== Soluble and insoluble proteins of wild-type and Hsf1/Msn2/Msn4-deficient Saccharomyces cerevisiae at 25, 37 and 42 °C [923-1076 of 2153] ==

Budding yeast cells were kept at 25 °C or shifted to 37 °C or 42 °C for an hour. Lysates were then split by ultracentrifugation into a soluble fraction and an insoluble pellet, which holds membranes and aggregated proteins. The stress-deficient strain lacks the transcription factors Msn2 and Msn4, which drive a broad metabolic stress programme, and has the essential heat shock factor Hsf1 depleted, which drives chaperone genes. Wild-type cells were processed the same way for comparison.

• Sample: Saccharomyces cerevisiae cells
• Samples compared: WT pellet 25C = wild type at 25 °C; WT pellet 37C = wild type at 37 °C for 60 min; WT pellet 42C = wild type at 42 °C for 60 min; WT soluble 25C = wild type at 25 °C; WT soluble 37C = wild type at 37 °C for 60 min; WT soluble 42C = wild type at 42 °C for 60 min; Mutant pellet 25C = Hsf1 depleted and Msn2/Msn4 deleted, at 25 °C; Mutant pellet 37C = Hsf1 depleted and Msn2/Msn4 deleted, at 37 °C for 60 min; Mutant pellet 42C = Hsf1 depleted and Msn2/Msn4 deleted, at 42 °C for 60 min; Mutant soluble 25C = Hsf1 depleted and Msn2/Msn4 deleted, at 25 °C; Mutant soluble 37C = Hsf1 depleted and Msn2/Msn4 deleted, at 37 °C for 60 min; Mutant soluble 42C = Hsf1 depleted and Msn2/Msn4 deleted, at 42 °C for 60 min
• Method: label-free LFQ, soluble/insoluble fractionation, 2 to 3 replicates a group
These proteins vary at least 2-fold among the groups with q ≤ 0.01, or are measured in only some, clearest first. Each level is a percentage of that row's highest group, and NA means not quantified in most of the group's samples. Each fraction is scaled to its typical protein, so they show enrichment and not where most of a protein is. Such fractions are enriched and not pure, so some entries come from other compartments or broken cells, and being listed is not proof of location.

gene name,protein name,WT pellet 25C,WT pellet 37C,WT pellet 42C,WT soluble 25C,WT soluble 37C,WT soluble 42C,Mutant pellet 25C,Mutant pellet 37C,Mutant pellet 42C,Mutant soluble 25C,Mutant soluble 37C,Mutant soluble 42C
TPS3,Trehalose synthase complex regulatory subunit TPS3,53,59,78,52,100,68,15,44,26,31,35,32
GRX3,Monothiol glutaredoxin-3,12,9,26,26,63,43,7,8,21,42,100,59
MNN4,Mannosyltransferase regulator 4,14,15,11,67,77,67,17,17,17,100,49,46
TY1B-PR2/TY1B-ML1/TY1B-DR5,Transposon Ty1-PR2 Gag-Pol polyprotein,69,100,33,10,39,10,93,53,23,16,21,13
PGM1,Phosphoglucomutase 1,35,14,29,72,76,77,27,75,68,76,100,88
SKN7,Transcription factor SKN7,15,9,25,65,53,36,18,16,31,52,100,45
PRB1,Cerevisin,26,40,71,20,28,32,30,67,100,22,25,27
RPL7B/RPL7A,Large ribosomal subunit protein uL30B,80,100,44,28,20,35,93,49,33,29,20,27
SAR1,Small COPII coat GTPase SAR1,95,85,91,30,35,28,100,90,72,29,35,29
MOG1,Nuclear import protein MOG1,10,NA,NA,45,51,46,NA,NA,NA,51,100,50
OTU1,Ubiquitin thioesterase OTU1,15,22,44,68,100,34,20,55,79,77,52,9
FAS1,Fatty acid synthase subunit beta,96,73,88,35,44,32,100,84,85,39,37,36
UBP3,Ubiquitin carboxyl-terminal hydrolase 3,87,100,87,34,32,33,72,87,97,26,33,25
PEX25,Peroxisomal membrane protein PEX25,12,12,10,39,36,38,13,10,10,40,100,NA
LSB1,LAS seventeen-binding protein 1,25,42,28,62,76,84,31,23,20,67,79,100
SEC53,Phosphomannomutase,35,27,60,85,80,86,29,61,79,100,83,79
RPL17A,Large ribosomal subunit protein uL22A,84,100,42,35,22,46,92,56,28,30,29,34
NOP2,25S rRNA (cytosine(2870)-C(5))-methyltransferase,85,76,62,41,30,33,100,56,47,37,41,21
PRO3,Pyrroline-5-carboxylate reductase,50,22,42,83,91,82,42,40,56,86,100,87
APE3,Aminopeptidase Y,34,30,35,89,100,100,28,26,27,70,65,89
YIP3,Prenylated Rab acceptor 1,100,69,64,17,22,23,79,56,53,24,33,21
IMD3,Inosine-5'-monophosphate dehydrogenase 3,47,30,27,66,54,59,58,39,42,85,72,100
RPL26B,Large ribosomal subunit protein uL24B,75,100,46,22,17,40,84,55,31,25,26,30
RPL11B/RPL11A,Large ribosomal subunit protein uL5B,75,100,46,27,20,42,96,62,35,29,25,35
UGP1,UTP--glucose-1-phosphate uridylyltransferase,37,72,84,38,100,65,26,30,25,25,34,29
LOC1,60S ribosomal subunit assembly/export protein LOC1,85,74,37,47,28,54,100,39,20,39,39,36
TRM5,tRNA (guanine(37)-N(1))-methyltransferase,13,14,26,77,70,100,18,20,89,98,61,76
RRB1,Ribosome assembly protein RRB1,100,72,73,51,38,45,84,72,79,46,31,25
SER3,D-3-phosphoglycerate dehydrogenase 1,28,NA,43,55,59,100,19,15,46,56,64,73
SEC26,Coatomer subunit beta,61,42,72,34,37,25,55,100,79,33,32,25
TMC1,AN1-type zinc finger protein TMC1,16,73,22,33,59,100,7,NA,NA,15,84,39
DPH2,2-(3-amino-3-carboxypropyl)histidine synthase subunit 2,33,15,46,73,59,68,40,29,38,82,63,100
SLM1,"Phosphatidylinositol 4,5-bisphosphate-binding protein SLM1",53,65,98,17,34,17,43,100,63,17,12,NA
FMP52,"Protein FMP52, mitochondrial",80,61,83,18,NA,12,96,69,100,13,NA,NA
MAK16,Protein MAK16,76,78,91,35,34,32,100,65,58,44,21,23
UBA4,Adenylyltransferase and sulfurtransferase UBA4,26,16,94,86,64,20,18,78,89,100,30,NA
SDS23,Protein SDS23,25,9,25,60,74,73,30,28,30,96,73,100
TDA1,Serine/threonine-protein kinase TDA1,NA,10,37,9,100,36,NA,12,8,NA,8,NA
SDH2,"Succinate dehydrogenase [ubiquinone] iron-sulfur subunit, mitochondrial",74,100,56,24,21,27,90,69,56,23,21,24
EMW1,Essential for maintenance of the cell wall protein 1,64,34,91,64,51,24,48,69,100,56,17,NA
RPL16B,Large ribosomal subunit protein uL13B,72,100,38,32,28,31,85,52,30,26,23,28
VPS28,Vacuolar protein sorting-associated protein 28,9,8,14,51,48,63,8,25,35,43,40,100
FUN12,Eukaryotic translation initiation factor 5B,100,93,82,38,37,37,95,70,66,37,38,32
HEM12,Uroporphyrinogen decarboxylase,NA,NA,NA,51,55,100,14,22,NA,45,70,78
SSA3,Heat shock protein SSA3,NA,13,100,NA,9,77,NA,NA,NA,NA,NA,NA
RPL6B,Large ribosomal subunit protein eL6B,68,100,37,29,17,34,93,46,28,27,29,30
DIM1,Dimethyladenosine transferase,98,50,100,52,29,23,82,63,72,45,14,NA
ARE2,Sterol O-acyltransferase 2,83,62,100,11,14,NA,73,42,45,12,21,28
HGH1,Protein HGH1,65,37,70,57,46,60,53,45,100,51,42,13
PAN5,2-dehydropantoate 2-reductase,40,21,45,79,72,77,30,47,58,96,93,100
MTD1,Methylenetetrahydrofolate dehydrogenase [NAD(+)],16,NA,39,55,73,61,10,100,55,42,67,69
RPS2,Small ribosomal subunit protein uS5,72,100,45,25,21,40,62,45,42,27,24,35
YIP5,Protein YIP5,65,100,61,NA,11,11,96,69,42,NA,NA,NA
DML1,Protein DML1,NA,NA,NA,50,50,68,9,NA,NA,47,62,100
NUP192,Nucleoporin NUP192,84,45,92,13,12,8,100,59,53,5,11,16
YEF3,Elongation factor 3A,63,43,60,47,52,55,61,41,100,49,48,24
LSO2,Protein LSO2,41,100,29,18,16,18,81,52,41,16,14,19
TPA1,"Prolyl 3,4-dihydroxylase TPA1",32,18,54,97,84,87,29,26,58,100,82,67
EBP2,rRNA-processing protein EBP2,91,71,38,28,16,29,100,49,32,25,21,26
SAH1,Adenosylhomocysteinase,46,22,53,68,69,99,39,39,49,92,95,100
GET1,Golgi to ER traffic protein 1,67,81,72,31,50,NA,100,51,41,NA,NA,5
ABZ1,Aminodeoxychorismate synthase,19,NA,13,58,100,84,NA,17,NA,62,61,75
SMC1,Structural maintenance of chromosomes protein 1,100,51,72,28,18,24,68,70,61,31,22,14
TMA108,Protein TMA108,61,100,54,25,22,30,87,84,58,24,22,34
PRE3,Proteasome subunit beta type-1,25,25,46,83,100,76,29,61,53,85,74,87
GAS3,"Probable 1,3-beta-glucanosyltransferase GAS3",93,90,62,25,27,35,100,49,51,30,26,49
MCA1,Metacaspase-1,16,14,31,100,73,67,17,33,47,92,69,64
RPB4,DNA-directed RNA polymerase II subunit RPB4,19,13,16,55,91,66,20,40,22,58,72,100
RPL23B/RPL23A,Large ribosomal subunit protein uL14B,81,100,78,36,32,39,87,64,77,32,26,32
RFC5,Replication factor C subunit 5,68,79,91,28,35,22,68,100,73,22,20,20
AGE2,ADP-ribosylation factor GTPase-activating protein effector protein 2,25,NA,26,98,81,82,30,18,26,70,98,100
RPL19B/RPL19A,Large ribosomal subunit protein eL19,69,100,32,25,17,37,77,38,16,25,25,31
HRR25,Casein kinase I homolog HRR25,87,80,50,30,37,32,85,100,66,31,15,23
RPS9B,Small ribosomal subunit protein uS4B,84,100,47,37,25,44,93,51,38,30,26,30
YHR138C,Uncharacterized protein YHR138C,NA,NA,NA,13,23,100,NA,NA,NA,10,25,33
CAF40,Protein CAF40,100,92,88,38,39,13,68,66,45,31,17,10
PRD1,Saccharolysin,31,25,35,89,87,78,32,69,54,93,72,100
RBG1,Ribosome-interacting GTPase 1,83,100,79,48,33,38,76,68,57,37,34,27
SMM1,tRNA-dihydrouridine(20) synthase [NAD(P)+],24,NA,5,92,60,71,8,NA,9,80,89,100
ARF1,ADP-ribosylation factor 1,30,21,30,54,75,69,33,34,36,73,64,100
UTP13,U3 small nucleolar RNA-associated protein 13,94,81,71,40,34,36,100,60,58,29,24,31
YNL247W,Cysteine--tRNA ligase,46,23,40,90,93,100,37,33,34,95,96,99
DED81,"Asparagine--tRNA ligase, cytoplasmic",44,29,43,89,90,90,42,38,50,88,95,100
MRPL35,Large ribosomal subunit protein mL38,85,99,68,35,25,29,100,96,62,30,23,25
SSD1,Protein SSD1,65,77,76,39,22,26,63,100,87,33,15,25
RPL35B/RPL35A,Large ribosomal subunit protein uL29B,80,86,38,27,22,35,100,52,29,25,29,31
YJU3,Monoglyceride lipase,92,93,31,NA,17,16,100,28,23,8,NA,NA
OPI10,Protein OPI10,19,31,67,25,89,100,13,26,NA,30,61,50
ATF2,Alcohol O-acetyltransferase 2,69,45,51,9,18,10,100,57,96,18,12,7
CAF20,Cap-associated protein CAF20,26,47,20,85,63,76,31,22,39,100,100,80
APL2,AP-1 complex subunit beta-1,66,62,78,19,18,14,67,100,79,38,13,9
SHM1,"Serine hydroxymethyltransferase, mitochondrial",42,53,33,89,84,90,45,29,31,88,84,100
REP2,Partitioning protein REP2,18,24,44,13,19,12,25,100,79,16,18,12
SLH1,RQC trigger complex helicase SLH1,39,22,48,50,57,NA,48,100,70,9,NA,NA
UTP23,rRNA-processing protein UTP23,100,85,72,42,22,26,84,42,64,29,27,16
ERG7,Lanosterol synthase ERG7,85,64,80,14,20,57,100,58,65,24,20,11
LYS4,"Homoaconitase, mitochondrial",38,25,43,92,70,89,37,22,43,92,77,100
RTT106,Histone chaperone RTT106,15,NA,NA,74,100,55,NA,NA,NA,79,95,96
VPS75,Vacuolar protein sorting-associated protein 75,21,NA,19,57,86,82,27,23,NA,100,85,96
BMH1,Protein BMH1,33,36,53,64,87,85,28,36,50,68,100,79
YIP4,Protein YIP4,77,100,78,NA,10,NA,72,58,45,NA,NA,NA
HCA4,ATP-dependent RNA helicase HCA4,100,84,74,61,40,47,85,56,66,50,51,15
HYP2,Eukaryotic translation initiation factor 5A-1,33,34,20,64,84,85,30,27,32,76,82,100
PUS7,Multisubstrate pseudouridine synthase 7,44,23,32,100,88,88,40,35,37,75,83,82
SEC3,Exocyst complex component SEC3,68,61,73,25,31,NA,59,100,92,24,13,NA
REX4,RNA exonuclease 4,86,73,100,34,16,NA,60,45,38,29,NA,NA
RPL31A,Large ribosomal subunit protein eL31A,55,100,37,22,17,33,74,50,28,26,26,32
UBA2,Ubiquitin-activating enzyme E1-like,20,7,20,79,100,61,10,21,19,79,91,79
GIR2,Protein GIR2,43,20,42,100,82,59,39,14,41,99,91,92
HCR1,Eukaryotic translation initiation factor 3 subunit J,52,47,20,67,70,71,56,40,20,65,89,100
RPC37,DNA-directed RNA polymerase III subunit RPC5,51,46,16,67,45,100,47,17,25,71,63,69
RRP1,Ribosomal RNA-processing protein 1,100,60,59,55,28,38,99,68,55,41,28,13
ILV5,"Ketol-acid reductoisomerase, mitochondrial",40,23,37,82,79,92,33,27,36,86,71,100
RPP2B,Large ribosomal subunit protein P2B,46,69,16,49,46,59,43,32,20,68,72,100
RGR1,Mediator of RNA polymerase II transcription subunit 14,100,66,57,30,30,34,60,87,95,31,13,30
INM1,Inositol monophosphatase 1,15,22,19,61,77,59,14,52,43,55,98,100
RPL8B,Large ribosomal subunit protein eL8B,86,91,42,37,26,43,100,57,33,30,27,38
SHM2,"Serine hydroxymethyltransferase, cytosolic",27,25,25,50,52,58,27,43,55,43,100,63
ARP4,Actin-related protein 4,16,11,11,76,45,64,25,15,17,69,84,100
YNL190W,Hydrophilin YNL190W,NA,NA,33,NA,NA,NA,NA,98,100,NA,NA,7
RPS29B,Small ribosomal subunit protein uS14B,65,100,39,26,13,53,73,57,35,33,29,36
NOP56,Nucleolar protein 56,100,68,87,37,36,38,93,45,68,35,35,30
CAB3,Coenzyme A biosynthesis protein 3,22,15,29,90,64,57,16,43,34,63,71,100
YDL157C,"Uncharacterized protein YDL157C, mitochondrial",87,46,38,NA,9,NA,100,31,22,NA,NA,NA
RNR2,Ribonucleoside-diphosphate reductase small chain 1,35,26,45,78,100,84,22,47,50,73,64,75
RUD3,GRIP domain-containing protein RUD3,20,30,17,83,82,74,22,22,49,59,94,100
YUH1,Ubiquitin carboxyl-terminal hydrolase YUH1,NA,NA,NA,50,53,69,NA,29,13,76,64,100
NMA111,Pro-apoptotic serine protease NMA111,54,11,53,95,100,95,44,52,78,94,97,85
TIP20,Protein transport protein TIP20,96,100,66,18,13,22,42,88,51,11,20,NA
PTA1,Pre-tRNA-processing protein PTA1,92,73,55,43,23,29,88,100,58,28,28,32
SCD6,Protein SCD6,45,46,21,80,70,67,47,31,26,67,71,100
YHR020W,Putative proline--tRNA ligase YHR020W,53,30,53,87,87,86,47,39,46,82,79,100
LSC1,"Succinate--CoA ligase [ADP-forming] subunit alpha, mitochondrial",26,32,30,71,75,74,34,51,44,100,84,91
ADE16,Bifunctional purine biosynthesis protein ADE16,30,32,39,74,100,72,29,71,46,71,68,77
MAK21,Ribosome biogenesis protein MAK21,100,77,84,38,27,29,93,57,54,31,25,22
RPL28,Large ribosomal subunit protein uL15,100,93,34,37,23,37,99,55,25,30,23,30
RPS8B/RPS8A,Small ribosomal subunit protein eS8B,86,100,43,30,30,46,96,56,28,27,28,36
SEC72,Translocation protein SEC72,86,90,100,13,25,13,90,98,41,NA,29,12
NRP1,Putative RNA-binding protein involved in heterochromatin assembly,28,28,35,38,24,36,32,29,100,49,29,10
AAD16,Putative aryl-alcohol dehydrogenase AAD16,NA,NA,NA,51,4,37,48,31,NA,69,57,100
TY2B-GR1,Transposon Ty2-GR1 Gag-Pol polyprotein,NA,19,NA,NA,NA,NA,NA,100,12,NA,NA,NA
ALA1,"Alanine--tRNA ligase, mitochondrial",62,29,52,99,91,98,57,50,75,100,98,84
APN1,Apurinic-apyrimidinic endonuclease 1,16,13,15,100,31,44,7,18,22,66,56,44
COQ1,"Hexaprenyl pyrophosphate synthase, mitochondrial",100,67,47,26,NA,NA,65,53,40,10,18,NA
MRPL8,Large ribosomal subunit protein bL17m,62,100,65,29,13,34,88,87,50,28,20,42
XRN1,5'-3' exoribonuclease 1,78,75,90,49,35,36,81,77,100,40,28,20
SUI1,Eukaryotic translation initiation factor eIF-1,43,37,29,79,84,79,33,28,20,74,93,100
YGL039W,Putative uncharacterized oxidoreductase YGL039W,27,14,44,62,74,52,25,44,64,100,50,54
MOT2,General negative regulator of transcription subunit 4,57,78,47,22,23,25,57,74,100,23,27,22
HRB1,Serine/arginine (SR)-type shuttling mRNA binding protein HRB1,33,57,22,84,77,81,49,29,22,83,89,100
FMP41,"Oxaloacetate tautomerase FMP41, mitochondrial",21,22,18,73,66,56,19,24,18,73,85,100
PUP3,Proteasome subunit beta type-3,32,31,53,71,100,76,28,50,42,79,73,81
LSM12,Protein LSM12,76,100,69,37,38,38,79,79,67,35,32,26
PGC1,Phosphatidylglycerol phospholipase C,100,61,57,NA,17,NA,88,84,56,NA,14,66